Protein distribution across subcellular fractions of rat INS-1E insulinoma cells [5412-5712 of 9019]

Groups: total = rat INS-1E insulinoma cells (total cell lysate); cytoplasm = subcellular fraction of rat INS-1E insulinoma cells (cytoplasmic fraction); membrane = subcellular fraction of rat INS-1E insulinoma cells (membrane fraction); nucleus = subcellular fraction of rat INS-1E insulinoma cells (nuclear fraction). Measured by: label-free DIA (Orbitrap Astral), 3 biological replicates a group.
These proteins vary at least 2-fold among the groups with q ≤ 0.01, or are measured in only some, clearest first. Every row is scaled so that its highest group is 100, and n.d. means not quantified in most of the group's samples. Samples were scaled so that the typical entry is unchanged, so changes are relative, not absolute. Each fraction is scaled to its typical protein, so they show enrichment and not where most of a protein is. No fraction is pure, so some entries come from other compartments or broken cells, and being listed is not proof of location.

gene	protein_name	total	cytoplasm	membrane	nucleus
Rtn4rl2	Reticulon-4 receptor-like 2	11	n.d.	11	100
Snx29	Sorting nexin 29	61	100	33	21
Xpo1	Exportin-1	49	83	22	100
Borcs8	BLOC-1 related complex subunit 8	48	8	100	95
Armcx6	Protein ARMCX6	12	n.d.	27	100
Nipa1	NIPA magnesium transporter 1	27	n.d.	100	12
Tmem68	Transmembrane protein 68	46	n.d.	100	20
Cmpk2	Cytidine/uridine monophosphate kinase 2	75	72	100	22
Elovl7	Very long chain fatty acid elongase 7	31	n.d.	100	14
Bub1	Mitotic checkpoint serine/threonine-protein kinase BUB1	39	100	12	12
Slc66a2	Solute carrier family 66 member 2	38	n.d.	100	17
Pxmp4	Peroxisomal membrane protein 4	31	n.d.	100	21
Lin54	Protein lin-54 homolog	39	22	100	37
Necap1	Adaptin ear-binding coat-associated protein 1	47	100	19	47
Vkorc1l1	vitamin-K-epoxide reductase (warfarin-sensitive)	51	n.d.	100	23
Cep164	Centrosomal protein 164	19	22	26	100
Zyg11b	Zyg-11 family member B, cell cycle regulator	48	100	22	61
Angptl8	Angiopoietin-like 8	25	n.d.	26	100
Fbxo4	F-box only protein 4	42	100	n.d.	12
Usp35	ubiquitinyl hydrolase 1	51	100	26	20
Tnip1	TNFAIP3 interacting protein 1	38	100	14	20
Rbm18	Probable RNA-binding protein 18	19	n.d.	28	100
Sgsh	N-sulfoglucosamine sulfohydrolase	24	14	100	19
Clpx	ATP-dependent clpX-like chaperone, mitochondrial	34	n.d.	100	18
Ciao2a	Cytosolic iron-sulfur assembly component 2A	76	100	27	17
Abcb10	ATP-binding cassette sub-family B member 10, mitochondrial	37	17	100	20
Tlcd3a	TLC domain containing 3A	26	n.d.	100	17
Cmc1	COX assembly mitochondrial protein	14	n.d.	100	n.d.
Cxadr	Coxsackievirus and adenovirus receptor homolog	58	13	78	100
Phaf1	Phagosome assembly factor 1	78	100	55	16
Map1b	Microtubule-associated protein 1B	32	100	29	22
Usp16	Ubiquitin carboxyl-terminal hydrolase 16	25	27	38	100
Cdc42bpb	Serine/threonine-protein kinase MRCK beta	55	100	60	22
Hapln3	Hyaluronan and proteoglycan link protein 3	19	n.d.	17	100
Snw1	SNW domain-containing protein 1	42	20	30	100
Rpl9	Large ribosomal subunit protein uL6	29	20	40	100
Tex264	Testis expressed 264	58	n.d.	100	20
Zbtb9	Zinc finger and BTB domain containing 9	18	16	15	100
Smarcad1	SWI/SNF-related matrix-associated actin-dependent regulator of chromatin subfamily A containing DEAD/H box 1	44	23	100	37
Fundc1	FUN14 domain-containing protein 1	63	17	100	22
Nkd2	Protein naked cuticle homolog	11	n.d.	28	100
Hira	Protein HIRA	26	n.d.	57	100
Slc25a31	ADP/ATP translocase	16	n.d.	55	100
Ankrd40	Ankyrin repeat domain 40	47	100	24	20
Fam83h	Family with sequence similarity 83, member H	54	99	25	100
Tor1aip1	Torsin-1A-interacting protein 1	31	n.d.	72	100
Fam177a1	Family with sequence similarity 177, member A1	30	16	100	15
Ugt8	2-hydroxyacylsphingosine 1-beta-galactosyltransferase	42	n.d.	100	21
Jtb	Protein JTB	26	n.d.	100	12
Rps29	Small ribosomal subunit protein uS14	90	19	61	100
Hras	GTPase HRas	100	n.d.	10	41
Ptpn3	Tyrosine-protein phosphatase non-receptor type	43	100	20	19
Narf	Nuclear prelamin A recognition factor	46	100	16	23
Nufip2	Nuclear FMR1 interacting protein 2	52	23	95	100
Bcas3	BCAS3 microtubule associated cell migration factor	59	100	41	18
Cacna1a	Voltage-dependent P/Q-type calcium channel subunit alpha	19	n.d.	28	100
Bmal1	Basic helix-loop-helix ARNT-like protein 1	42	25	75	100
Brk1	Protein BRICK1	45	100	58	15
Taf1d	TATA box-binding protein-associated factor RNA polymerase I subunit D	9	n.d.	n.d.	100
Ptgs1	Prostaglandin G/H synthase 1	37	n.d.	100	17
Eif1ax	Eukaryotic translation initiation factor 4C	56	100	23	17
Trim8	Tripartite motif-containing 8	15	20	15	100
Dnmbp	Dynamin-binding protein	41	100	23	64
Zfp579	Zinc finger protein 579	26	21	24	100
Rpl4	Large ribosomal subunit protein uL4	29	19	40	100
Dus2	tRNA-dihydrouridine(20) synthase	63	100	19	n.d.
Celsr2	Cadherin, EGF LAG seven-pass G-type receptor 2	25	n.d.	27	100
Cpt1c	Palmitoyl thioesterase CPT1C	39	n.d.	100	27
Eeig1	Estrogen-induced osteoclastogenesis regulator 1	49	100	44	20
Hccs	Holocytochrome c-type synthase	41	n.d.	100	31
Gcc2	GRIP and coiled-coil domain-containing protein 2	70	100	47	21
Fbxw8	F-box/WD repeat-containing protein 8	27	48	19	100
Tti1	TELO2-interacting protein 1 homolog	45	100	33	24
Frg1	Protein FRG1	51	23	100	40
Timm8a	Mitochondrial import inner membrane translocase subunit Tim8 A	18	n.d.	100	26
Svip	Small VCP/p97-interacting protein	16	n.d.	18	100
Spcs3	Signal peptidase complex subunit 3	37	n.d.	100	23
Coa8	Cytochrome c oxidase assembly factor 8	51	n.d.	100	16
Lrrc57	Leucine-rich repeat-containing protein 57	100	91	23	25
Tmem254	Transmembrane protein 254	47	n.d.	100	18
Mcph1	Microcephalin	39	18	100	53
Acad10	Acyl-CoA dehydrogenase family, member 10	41	n.d.	100	17
Pald1	Paladin	58	100	28	21
Ppa2	inorganic diphosphatase	84	35	100	22
Srp19	Signal recognition particle 19 kDa protein	69	20	100	22
Fbxo6	F-box only protein 6	53	100	21	51
Rhog	Rho-related GTP-binding protein RhoG	79	100	69	26
Gtf3c4	General transcription factor IIIC subunit 4	32	20	48	100
Lamtor5	Ragulator complex protein LAMTOR5	13	11	19	100
Gnpat	Dihydroxyacetone phosphate acyltransferase	41	n.d.	100	24
Smn1	Survival motor neuron protein	28	19	53	100
Dhcr24	Delta(24)-sterol reductase	35	n.d.	100	23
Fcho2	F-BAR domain only protein 2	45	100	25	24
Clcc1	Chloride channel CLIC-like protein 1	55	n.d.	100	28
Brd9	Bromodomain-containing protein 9	23	27	35	100
Zfp386	Zinc finger protein 386 (Kruppel-like)	8	n.d.	6	100
Npnt	Nephronectin	23	n.d.	44	100
Znf624l	Zinc finger protein 624 like	18	30	n.d.	100
Ccdc15	Solute carrier family 37 member 2	10	n.d.	20	100
Acap3	Arf-GAP with coiled-coil, ANK repeat and PH domain-containing protein	44	100	11	18
Hspa1l	Heat shock 70 kDa protein 1-like	50	100	24	55
Scamp3	Secretory carrier-associated membrane protein	49	20	100	22
Nab2	Ngfi-A binding protein 2	44	100	21	16
Ppm1h	Protein phosphatase 1H	60	100	32	21
Agfg1	Arf-GAP domain and FG repeat-containing protein 1	61	100	22	85
Faxc	Failed axon connections homolog	20	n.d.	34	100
Ppp2r5e	Serine/threonine-protein phosphatase 2A 56 kDa regulatory subunit	43	77	21	100
C2h1orf52	Similar to human chromosome 1 open reading frame 52	12	100	21	31
Nudt4	Diphosphoinositol polyphosphate phosphohydrolase 2	28	100	n.d.	n.d.
Ptges2	Prostaglandin E synthase 2	52	n.d.	100	29
Arrdc1	Arrestin domain-containing protein 1	54	100	25	23
Zcchc12	Zinc finger CCHC domain-containing protein 12	23	16	29	100
Utp15	U3 small nucleolar RNA-associated protein 15 homolog	24	20	38	100
Stx5	Syntaxin-5	41	23	100	41
Pcbd2	4a-hydroxytetrahydrobiopterin dehydratase	60	60	100	23
Slc25a21	Mitochondrial 2-oxodicarboxylate carrier	36	n.d.	100	21
Srgap2	SLIT-ROBO Rho GTPase-activating protein 2	45	100	34	22
Peak1	Inactive tyrosine-protein kinase PEAK1	20	23	25	100
Tmco6	Transmembrane and coiled-coil domains 6	42	100	23	85
Tigd2	Tigger transposable element derived 2	22	n.d.	45	100
Ss18	SS18 subunit of BAF chromatin remodeling complex	25	17	17	100
Zfp599	Zinc finger protein 599	16	n.d.	10	100
Fam171a1	Family with sequence similarity 171, member A1	26	n.d.	28	100
Afg3l1	AFG3 (ATPase family gene 3)-like 1	36	n.d.	100	23
Mfsd5	Molybdate-anion transporter	33	n.d.	100	22
Kctd12	Potassium channel tetramerization domain containing 12	48	100	24	23
Rabac1	Prenylated Rab acceptor protein 1	84	57	100	18
Vangl1	Vang-like protein	22	n.d.	36	100
Arfgap2	ADP-ribosylation factor GTPase-activating protein 2	55	17	100	19
Tpm4	Tropomyosin alpha-4 chain	58	100	19	97
Uspl1	Ubiquitin specific peptidase like 1	19	n.d.	24	100
Cacna2d3	Voltage-dependent calcium channel subunit alpha-2/delta-3	21	n.d.	30	100
Tlcd1	TLC domain-containing protein 1	32	n.d.	100	26
Mmab	Corrinoid adenosyltransferase MMAB	65	n.d.	100	16
Tor1aip2	Torsin-1A-interacting protein 2	43	n.d.	100	23
Tmem101	Transmembrane protein 101	44	n.d.	100	25
Ppp4c	Serine/threonine-protein phosphatase	37	100	21	24
Pde2a	Phosphodiesterase	34	21	52	100
Emc10	ER membrane protein complex subunit 10	51	n.d.	100	20
Zfp950l2	Zinc finger protein 950 like 2	13	n.d.	14	100
Cep89	Centrosomal protein 89	20	25	24	100
Zfp362	Zinc finger protein 362	25	n.d.	100	18
Tppp3	Tubulin polymerization-promoting protein family member 3	20	100	n.d.	n.d.
Dop1a	DOP1 leucine zipper like protein A	44	100	42	26
Atxn1	Ataxin 1	54	31	100	21
Med27	Mediator of RNA polymerase II transcription subunit 27	49	19	100	82
Cbr4	3-oxoacyl-[acyl-carrier-protein] reductase	36	n.d.	100	23
Dmxl1	DmX-like protein 1	51	100	56	21
Mrps15	Small ribosomal subunit protein uS15m	44	n.d.	100	27
Prkd1	Serine/threonine-protein kinase D1	27	100	21	n.d.
Pqbp1	Polyglutamine-binding protein 1	25	19	24	100
Tmem102	Transmembrane protein 102	51	100	n.d.	11
Bcor	BCL6 co-repressor	24	n.d.	56	100
Slc41a3	Solute carrier family 41 member	57	n.d.	100	21
Spns1	Protein spinster homolog 1	39	n.d.	100	31
Usp32	ubiquitinyl hydrolase 1	57	100	37	22
Eif2s3	Eukaryotic translation initiation factor 2 subunit 3, X-linked	63	100	92	24
Gpt2	alanine transaminase	52	n.d.	100	20
Ankrd11	Ankyrin repeat domain-containing protein 11	27	n.d.	57	100
Spcs1	Signal peptidase complex subunit 1	45	n.d.	100	26
C1d	Nuclear nucleic acid-binding protein C1D	38	16	44	100
Dpp8	dipeptidyl-peptidase IV	40	100	11	n.d.
Zdhhc12	Palmitoyltransferase ZDHHC12	31	n.d.	100	18
Fancl	FA complementation group L	21	21	28	100
N4bp1	NEDD4-binding protein 1	43	100	7	16
Rundc3a	RUN domain-containing protein 3A	29	18	36	100
Slc35f5	Solute carrier family 35 member F5	61	n.d.	100	19
Casz1	Castor zinc finger 1	21	24	36	100
Rps6ka4	Ribosomal protein S6 kinase	55	100	35	23
Zfp874b	Zinc finger protein 58	14	n.d.	14	100
Mettl25	Methyltransferase like 25	31	100	15	13
Stra6l	Hypothetical LOC298077	24	n.d.	41	100
Alkbh6	Probable RNA/DNA demethylase ALKBH6	22	100	n.d.	n.d.
Strada	STE20-related kinase adapter protein alpha	65	100	23	18
Mboat7	Leukocyte receptor cluster member 4	37	n.d.	100	29
Ndrg1	Protein NDRG1	36	100	22	29
Itm2c	Integral membrane protein 2C	27	n.d.	100	40
Rpl10-ps14	Ribosomal protein L10, pseudogene 14	41	20	54	100
Trim26	Tripartite motif-containing 26	32	30	19	100
Ing1	Inhibitor of growth protein	20	n.d.	46	100
Nin	Ninein	20	31	27	100
Pole2	DNA polymerase epsilon subunit	33	24	47	100
Rere	Arginine-glutamic acid dipeptide repeats protein	38	25	58	100
Pknox1	PBX/knotted 1 homeobox 1	35	18	71	100
Nlrp1a	NACHT, LRR and PYD domains-containing protein 1a allele 1	31	100	17	n.d.
Dab2ip	DAB2 interacting protein	53	100	25	28
Fam114a2	Family with sequence similarity 114, member A2	45	100	11	13
Enc1	Ectodermal-neural cortex 1	48	100	22	29
Atp6v1e1	ATPase H+ transporting V1 subunit E1	41	100	20	40
Rab12	Ras-related protein Rab-12	47	100	38	25
Commd6	COMM domain-containing protein 6	69	16	100	20
Znf709l	Zinc finger protein 709 like	23	28	19	100
Macf1	Microtubule-actin crosslinking factor 1	29	60	27	100
Exd2	Exonuclease 3'-5' domain containing 2	23	n.d.	48	100
Trio	Triple functional domain protein	43	100	24	43
Fhip2a	FHF complex subunit HOOK interacting protein 2A	63	100	24	25
Nadk	NAD kinase	24	100	n.d.	15
Ptdss1	Phosphatidylserine synthase 1	37	n.d.	100	27
Elf2	E74 like ETS transcription factor 2	62	41	100	19
Pdcd7	Programmed cell death 7	19	n.d.	22	100
Mcc	MCC regulator of WNT signaling pathway	42	100	20	38
Wdhd1	WD repeat and HMG-box DNA-binding protein 1	63	100	49	24
Clta	Clathrin light chain A	33	51	15	100
Lurap1l	Leucine rich adaptor protein 1-like	28	100	37	16
Pllp	Plasmolipin	48	n.d.	100	14
Cox10	Protoheme IX farnesyltransferase, mitochondrial	32	n.d.	100	20
Cybc1	Cytochrome b-245 chaperone 1	43	n.d.	100	31
Tbc1d19	TBC1 domain family, member 19	26	24	43	100
LOC134480579	Large ribosomal subunit protein eL21	32	17	44	100
Ahi1	Abelson helper integration site 1	43	100	22	56
Zmpste24	CAAX prenyl protease	60	n.d.	100	27
Creb3l1	Cyclic AMP-responsive element-binding protein 3-like protein 1	30	20	100	31
Dpy19l1	Protein C-mannosyl-transferase DPY19L1	33	n.d.	100	24
Trub1	Pseudouridylate synthase TRUB1	39	100	33	22
Cacna2d2	Voltage-dependent calcium channel subunit alpha-2/delta-2	18	n.d.	21	100
Sdhd	Succinate dehydrogenase [ubiquinone] cytochrome b small subunit, mitochondrial	47	n.d.	100	17
Rpap3	RNA polymerase II-associated protein 3	43	100	32	25
Rpl27	Large ribosomal subunit protein eL27	32	23	65	100
Brms1l	BRMS1 like transcriptional repressor	24	n.d.	62	100
Hsdl1	Inactive hydroxysteroid dehydrogenase-like protein 1	34	n.d.	100	24
Kmt2c	[histone H3]-lysine(4) N-methyltransferase	38	20	100	40
ENSRNOG00000069809	Uncharacterized protein	71	25	100	23
Ap4e1	AP-4 complex subunit epsilon	54	100	20	30
Rora	RAR-related orphan receptor A	23	100	n.d.	n.d.
Syt1	Synaptotagmin-1	38	n.d.	100	22
Thsd4	Thrombospondin type-1 domain-containing protein 4	23	n.d.	34	100
Commd3	COMM domain-containing protein 3	62	66	100	18
Dab2	Disabled homolog 2	13	n.d.	n.d.	100
Akap11	A-kinase anchoring protein 11	34	22	23	100
Shkbp1	SH3KBP1-binding protein 1	21	25	40	100
Rai2	Retinoic acid induced 2	59	28	100	24
Bag5	BAG family molecular chaperone regulator 5	56	100	38	24
Bfar	Bifunctional apoptosis regulator	39	n.d.	100	22
Mitf	Microphthalmia-associated transcription factor	18	100	15	27
Supv3l1	ATP-dependent RNA helicase SUPV3L1, mitochondrial	35	n.d.	100	25
Srf	Serum response factor	45	100	18	28
Fmn2	Formin 2	35	18	100	26
Bach1	BTB domain and CNC homolog 1	34	68	20	100
Dhrs4	Dehydrogenase/reductase SDR family member 4	32	n.d.	67	100
H2ac18	Histone H2A type 2-A	42	50	23	100
Zscan12	Large ribosomal subunit protein eL8	36	19	34	100
Srd5a3	Polyprenal reductase	28	n.d.	100	19
Smim12	Small integral membrane protein 12	43	n.d.	100	14
Rara	Retinoic acid receptor, alpha	47	12	100	34
Ndst1	Bifunctional heparan sulfate N-deacetylase/N-sulfotransferase 1	54	n.d.	100	27
Pepd	Xaa-Pro dipeptidase	20	100	n.d.	n.d.
Parl	Presenilin-associated rhomboid-like protein, mitochondrial	32	n.d.	82	100
Tmem107	Transmembrane protein 107	28	n.d.	100	24
Scarb1	Scavenger receptor class B member 1	80	16	100	45
Hspa1a/Hspa1b	Heat shock 70 kDa protein 1A	60	100	25	58
Ssr3	Translocon-associated protein subunit gamma	30	n.d.	100	36
Spg7	Mitochondrial inner membrane m-AAA protease component paraplegin	39	n.d.	100	28
Edf1	Endothelial differentiation-related factor 1	63	35	100	19
Dpf3	Double PHD fingers 3	24	n.d.	27	100
Cystm1	Cysteine-rich and transmembrane domain-containing protein 1	70	11	100	74
Nrbf2	Nuclear receptor binding factor 2	46	100	36	15
Ntpcr	Nucleoside-triphosphatase, cancer-related	52	67	100	20
Rpa1	Replication protein A subunit	58	100	23	33
Tmem256	Transmembrane protein 256	22	n.d.	31	100
Ncbp1	Nuclear cap-binding protein subunit 1	31	25	34	100
Rap2c	Ras-related protein Rap-2	24	n.d.	48	100
Pwwp3a	PWWP domain-containing DNA repair factor 3A	24	n.d.	46	100
Bex1	Protein BEX1-like	48	100	28	24
Cdin1	CDAN1-interacting nuclease 1	35	100	n.d.	15
C2cd5	C2 calcium-dependent domain containing 5	34	17	52	100
C4h2orf42	RGD1306746 protein	22	n.d.	32	100
Eif2ak3	Eukaryotic translation initiation factor 2-alpha kinase 3	38	n.d.	100	23
Btg3	Protein BTG3	60	19	100	69
Cspp1	Centrosome and spindle pole associated protein 1	19	20	18	100
Sik2	non-specific serine/threonine protein kinase	39	100	14	32
Mto1	5-taurinomethyluridine-[tRNA] synthase subunit MTO1, mitochondrial	34	n.d.	100	24
Hibch	3-hydroxyisobutyryl-CoA hydrolase	74	24	100	19
Vps33a	Vacuolar protein sorting-associated protein 33A	44	24	100	35
Trim62	Tripartite motif-containing 62	26	47	15	100
Isg15	Ubiquitin-like protein ISG15	21	100	18	23
Prss23	Serine protease 23	25	n.d.	29	100
Ada	Adenosine deaminase	32	100	9	n.d.
Zhx3	Zinc fingers and homeoboxes protein 3	90	100	64	28
Pcmtd2	Protein-L-isoaspartate (D-aspartate) O-methyltransferase domain containing 2	53	99	24	100
Plpp7	Inactive phospholipid phosphatase 7	37	n.d.	100	16
Lcmt2	tRNA wybutosine-synthesizing protein 4	30	100	n.d.	11
Sema4b	Semaphorin 4B	84	21	95	100
Sall1	Sal-like protein 1	31	17	69	100
Klhl32	Kelch-like family member 32	35	100	20	25
Slx4ip	SLX4 interacting protein	20	n.d.	37	100
Scyl3	SCY1 like pseudokinase 3	49	38	100	24
Zfp954	Zinc finger protein 954	13	n.d.	17	100
Gadd45gip1	Large ribosomal subunit protein mL64	37	n.d.	100	22
Dlg1	Disks large homolog 1	36	23	33	100
Fig4	FIG4 phosphoinositide 5-phosphatase	53	100	56	23
Rpl7	Large ribosomal subunit protein uL30	39	20	50	100
Bcl2l11	Bcl-2-like protein 11	28	n.d.	71	100
Sv2c	Synaptic vesicle glycoprotein 2C	44	n.d.	100	18
Cplx2	Complexin-2	37	100	16	15
Tp53i11	Tumor protein p53-inducible protein 11	39	n.d.	100	25
Mrps35	Mitochondrial ribosomal protein S35	31	n.d.	100	28
Zdhhc14	Palmitoyltransferase	23	n.d.	30	100
Zfp81	Zinc finger protein 81	17	n.d.	22	100
Bin3	Bridging integrator 3	43	100	21	33
Slc35a2	Solute carrier family 35 member A2	32	n.d.	100	19
Mus81	Structure-specific endonuclease subunit MUS81	22	n.d.	35	100